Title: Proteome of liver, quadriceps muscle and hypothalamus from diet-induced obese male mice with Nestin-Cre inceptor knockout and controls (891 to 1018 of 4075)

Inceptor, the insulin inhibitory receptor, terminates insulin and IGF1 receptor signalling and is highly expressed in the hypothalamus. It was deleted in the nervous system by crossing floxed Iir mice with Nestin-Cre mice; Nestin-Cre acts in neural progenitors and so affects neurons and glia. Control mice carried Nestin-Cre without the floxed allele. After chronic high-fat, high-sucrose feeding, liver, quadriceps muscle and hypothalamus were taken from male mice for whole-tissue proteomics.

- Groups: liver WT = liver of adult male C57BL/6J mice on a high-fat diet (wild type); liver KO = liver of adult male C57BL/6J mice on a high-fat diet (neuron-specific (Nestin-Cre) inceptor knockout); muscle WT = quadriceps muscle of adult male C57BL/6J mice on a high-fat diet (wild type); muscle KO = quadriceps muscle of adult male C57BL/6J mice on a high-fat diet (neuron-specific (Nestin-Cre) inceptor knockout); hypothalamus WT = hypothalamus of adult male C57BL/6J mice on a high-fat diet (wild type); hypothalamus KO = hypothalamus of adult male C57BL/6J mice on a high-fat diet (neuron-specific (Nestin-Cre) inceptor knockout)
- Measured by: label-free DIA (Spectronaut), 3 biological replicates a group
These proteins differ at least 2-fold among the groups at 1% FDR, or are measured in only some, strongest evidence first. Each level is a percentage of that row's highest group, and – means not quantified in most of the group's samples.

symbol	protein	liver WT	liver KO	muscle WT	muscle KO	hypothalamus WT	hypothalamus KO
Myl4	Myosin light chain 4	–	–	57	100	4	6
Actr1b	Beta-centractin	29	28	7	13	93	100
mt-Nd2	NADH-ubiquinone oxidoreductase chain 2	20	16	100	54	12	8
Cmip	C-Maf-inducing protein	7	3	–	–	100	71
Pdpk1	3-phosphoinositide-dependent protein kinase 1	8	16	53	43	100	96
5730455P16Rik	Protein Njmu-R1	10	3	–	–	70	100
Adprh	ADP-ribosylhydrolase ARH1	13	14	67	77	89	100
Pip4k2b	Phosphatidylinositol 5-phosphate 4-kinase type-2 beta	2	5	–	14	92	100
Hras	GTPase HRas	9	8	7	10	100	98
Gpt	Alanine aminotransferase 1	100	95	13	15	8	8
Exog	Nuclease EXOG, mitochondrial	6	5	–	–	96	100
Ppp1r12b	Isoform of Q8BG95, Protein phosphatase 1 regulatory subunit	11	3	100	73	16	14
Hsd17b11	Estradiol 17-beta-dehydrogenase 11	100	96	13	9	18	20
Macrod1	ADP-ribose glycohydrolase MACROD1	10	8	92	100	9	8
Hgfac	Hepatocyte growth factor activator serine protease	94	100	78	–	6	27
Mapre2	Microtubule-associated protein RP/EB family member 2	11	8	26	27	100	97
Gpsm1	G-protein-signaling modulator 1	5	–	–	–	100	98
Slc25a35	Solute carrier family 25 member 35	12	15	100	86	11	5
Gstk1	Glutathione S-transferase kappa 1	100	100	13	16	11	9
Dynlrb1	Dynein light chain roadblock-type 1	11	11	9	12	100	94
Ccdc85c	Coiled-coil domain-containing protein 85C	6	5	–	–	100	93
Ca14	Carbonic anhydrase 14	2	27	–	30	94	100
Capzb	F-actin-capping protein subunit beta	12	10	99	100	54	52
Scrn1	Secernin-1	–	1	–	–	68	100
Cpq	Carboxypeptidase Q	21	26	100	53	3	4
Arhgdia	Rho GDP-dissociation inhibitor 1	11	10	15	18	99	100
Arpc1b	Actin-related protein 2/3 complex subunit 1B	84	100	15	15	11	14
Slc22a23	Solute carrier family 22 member 23	14	<1	–	–	100	95
Jagn1	Protein jagunal homolog 1	46	24	100	99	9	8
Tmem263	Transmembrane protein 263	12	9	–	–	100	99
Dcxr	L-xylulose reductase	100	49	–	–	5	5
Tbc1d8b	TBC1 domain family member 8B	97	100	31	11	15	14
Cadm1	Cell adhesion molecule 1	5	8	–	–	100	70
Gpx3	Glutathione peroxidase 3	14	15	85	100	19	15
Tmub1	Transmembrane and ubiquitin-like domain-containing protein 1	5	18	94	100	51	57
Suclg2	Succinate--CoA ligase [GDP-forming] subunit beta, mitochondrial	100	81	12	12	14	14
Pex5	Peroxisomal targeting signal 1 receptor	100	78	8	4	30	27
Oxr1	Oxidation resistance protein 1	7	8	42	61	98	100
Gm20390	Gm20390 readthrough, Nucleoside diphosphate kinase	31	29	93	100	16	16
Armt1	Damage-control phosphatase ARMT1	14	15	86	100	21	20
Slc9a1	Sodium/hydrogen exchanger 1	8	4	–	–	97	100
Echdc1	Ethylmalonyl-CoA decarboxylase	100	86	13	8	31	32
Mettl7a1	Isoform of Q8C6B0, Methyltransf_11 domain-containing protein	100	99	92	66	12	11
Dst	Isoform of Q91ZU6, Dystonin	19	13	100	84	89	88
Cpt2	Carnitine O-palmitoyltransferase 2, mitochondrial	95	100	65	73	12	10
Cul5	Cullin-5	13	13	97	100	66	70
Rpl19	Large ribosomal subunit protein eL19	70	100	48	39	13	12
Lcp1	Plastin-2	87	100	17	14	16	22
Irgm2	Immunity-related GTPase family M protein 2	32	77	100	56	3	2
Dlg1	Disks large homolog 1	24	23	12	13	92	100
Sepsecs	O-phosphoseryl-tRNA(Sec) selenium transferase	100	94	–	–	14	16
Ptpn6	Tyrosine-protein phosphatase non-receptor type 6	100	78	–	–	7	9
Pura	Transcriptional activator protein Pur-alpha	21	24	17	20	97	100
Gamt	Guanidinoacetate N-methyltransferase	100	82	13	11	10	11
Pafah2	Platelet-activating factor acetylhydrolase 2, cytoplasmic	75	100	8	–	5	4
Phykpl	5-phosphohydroxy-L-lysine phospho-lyase	23	24	71	100	8	5
Tmem53	Transmembrane protein 53	100	99	10	–	4	7
Mpc2	Mitochondrial pyruvate carrier 2	73	69	97	100	13	9
Gja1	Gap junction alpha-1 protein	47	–	81	100	5	2
Tcirg1	V-type proton ATPase subunit a	22	100	4	3	4	4
Bbox1	Gamma-butyrobetaine dioxygenase	100	46	–	–	5	4
C3	Complement C3	100	78	30	25	12	9
Mark1	Serine/threonine-protein kinase MARK1	2	–	–	–	97	100
Mipep	Mitochondrial intermediate peptidase	54	70	88	100	13	15
Emb	Embigin	2	–	–	–	100	95
Mia2	Melanoma inhibitory activity protein 2	100	92	21	35	15	13
Cd99l2	CD99 antigen-like protein 2	7	7	57	36	100	86
Capza2	F-actin-capping protein subunit alpha-2	13	12	100	94	37	36
Eci1	Enoyl-CoA delta isomerase 1, mitochondrial	79	71	88	100	10	9
Flot2	Flotillin-2	12	15	17	9	100	93
Acadm	Medium-chain specific acyl-CoA dehydrogenase, mitochondrial	100	87	85	86	8	9
Lancl2	LanC-like protein 2	14	16	48	52	97	100
Dnmbp	Dynamin-binding protein	27	47	100	91	10	8
Gfm2	Ribosome-releasing factor 2, mitochondrial	59	50	72	100	12	12
Prkca	Isoform of P20444, Protein kinase C	5	9	100	46	80	69
Acadl	Isoform of P51174, Long-chain specific acyl-CoA dehydrogenase, mitochondrial	55	53	88	100	9	9
Psme1	Proteasome activator complex subunit 1	100	100	15	16	19	17
Git1	ARF GTPase-activating protein GIT1	8	11	15	13	100	99
Ddah1	N(G),N(G)-dimethylarginine dimethylaminohydrolase 1	38	32	10	8	99	100
Cyp4a14	Cytochrome P450 4A14	100	74	3	–	43	–
Abi1	Abl interactor 1	12	4	–	–	97	100
Sts	Steryl-sulfatase	88	100	61	82	8	9
Bphl	Serine hydrolase BPHL	97	100	26	24	11	10
Umps	Uridine 5'-monophosphate synthase	84	100	11	8	24	27
Sdc3	Syndecan-3	–	5	–	–	100	75
Serpinb1b	Leukocyte elastase inhibitor B	2	–	–	–	100	69
Ppp1r14c	Protein phosphatase 1 regulatory subunit 14C	–	–	100	97	11	9
Bckdk	Branched-chain alpha-ketoacid dehydrogenase kinase	9	11	94	100	16	16
Dctn2	Dynactin subunit 2	17	16	39	42	100	93
Ppp1r3a	Protein phosphatase 1 regulatory subunit 3A	–	–	50	100	2	–
Inhca	Inhibitor of carbonic anhydrase	97	100	72	55	15	9
Gnai3	Guanine nucleotide-binding protein G(i) subunit alpha-3	48	43	–	1	74	100
Arl8a	ADP-ribosylation factor-like protein 8A	17	12	36	36	100	88
Plxnc1	Plexin-C1	–	5	–	–	100	77
Unc45b	Protein unc-45 homolog B	7	1	100	94	–	20
Krt18	Keratin, type I cytoskeletal 18	89	100	–	–	3	3
Nudt10/Nudt11	Diphosphoinositol polyphosphate phosphohydrolase 3-alpha	18	16	16	14	100	84
Rpl35	Large ribosomal subunit protein uL29	83	100	53	51	13	14
Dhrs11	Dehydrogenase/reductase SDR family member 11	60	57	43	100	9	5
Ctnnb1	Catenin beta-1	50	55	15	15	99	100
Strn3	Striatin-3	12	11	75	100	47	41
Ppt2	Lysosomal thioesterase PPT2	81	100	82	49	11	13
Fam171a1	Family with sequence similarity 171, member A1	–	2	–	–	100	93
Rpl3l	Large ribosomal subunit protein uL3-like	–	2	28	100	–	–
Senp8	Sentrin-specific protease 8	5	16	97	100	21	19
Sorbs2	Sorbin and SH3 domain-containing protein 2	28	28	87	100	16	16
Gde1	Glycerophosphodiester phosphodiesterase 1	18	16	100	75	80	82
Retreg1	Reticulophagy regulator 1	–	–	87	100	7	8
Prkag1	5'-AMP-activated protein kinase subunit gamma-1	59	61	92	100	12	12
Trio	Triple functional domain protein	1	2	19	–	83	100
Comtd1	Catechol O-methyltransferase domain-containing protein 1	5	3	–	–	100	94
Tmx4	Thioredoxin-related transmembrane protein 4	7	9	54	100	60	50
Coq7	NADPH-dependent 3-demethoxyubiquinone 3-hydroxylase, mitochondrial	29	31	81	100	13	12
Clip2	CAP-Gly domain-containing linker protein 2	6	8	7	9	100	99
Mvp	Major vault protein	100	100	75	79	12	17
Kit	Mast/stem cell growth factor receptor Kit	13	5	–	–	100	80
Pcyt2	Ethanolamine-phosphate cytidylyltransferase	83	100	11	16	23	21
Sema4b	Semaphorin-4B	2	3	–	–	100	96
Ube2m	NEDD8-conjugating enzyme Ubc12	10	9	30	38	96	100
Nf1	Neurofibromin	6	6	–	–	100	99
Hal	Histidine ammonia-lyase	87	100	2	–	–	17
Magt1	Dolichyl-diphosphooligosaccharide--protein glycosyltransferase subunit MAGT1	100	88	57	58	14	15
Ctsc	Dipeptidyl peptidase 1	100	90	32	33	4	4
Rab5a	Ras-related protein Rab-5A	19	10	8	7	85	100
Gga3	ADP-ribosylation factor-binding protein GGA3	8	14	9	17	100	99
Rmdn2	Regulator of microtubule dynamics protein 2	38	100	7	7	2	3
Sqor	Sulfide:quinone oxidoreductase, mitochondrial	95	100	100	63	16	13
Necab1	N-terminal EF-hand calcium-binding protein 1	5	4	–	–	100	83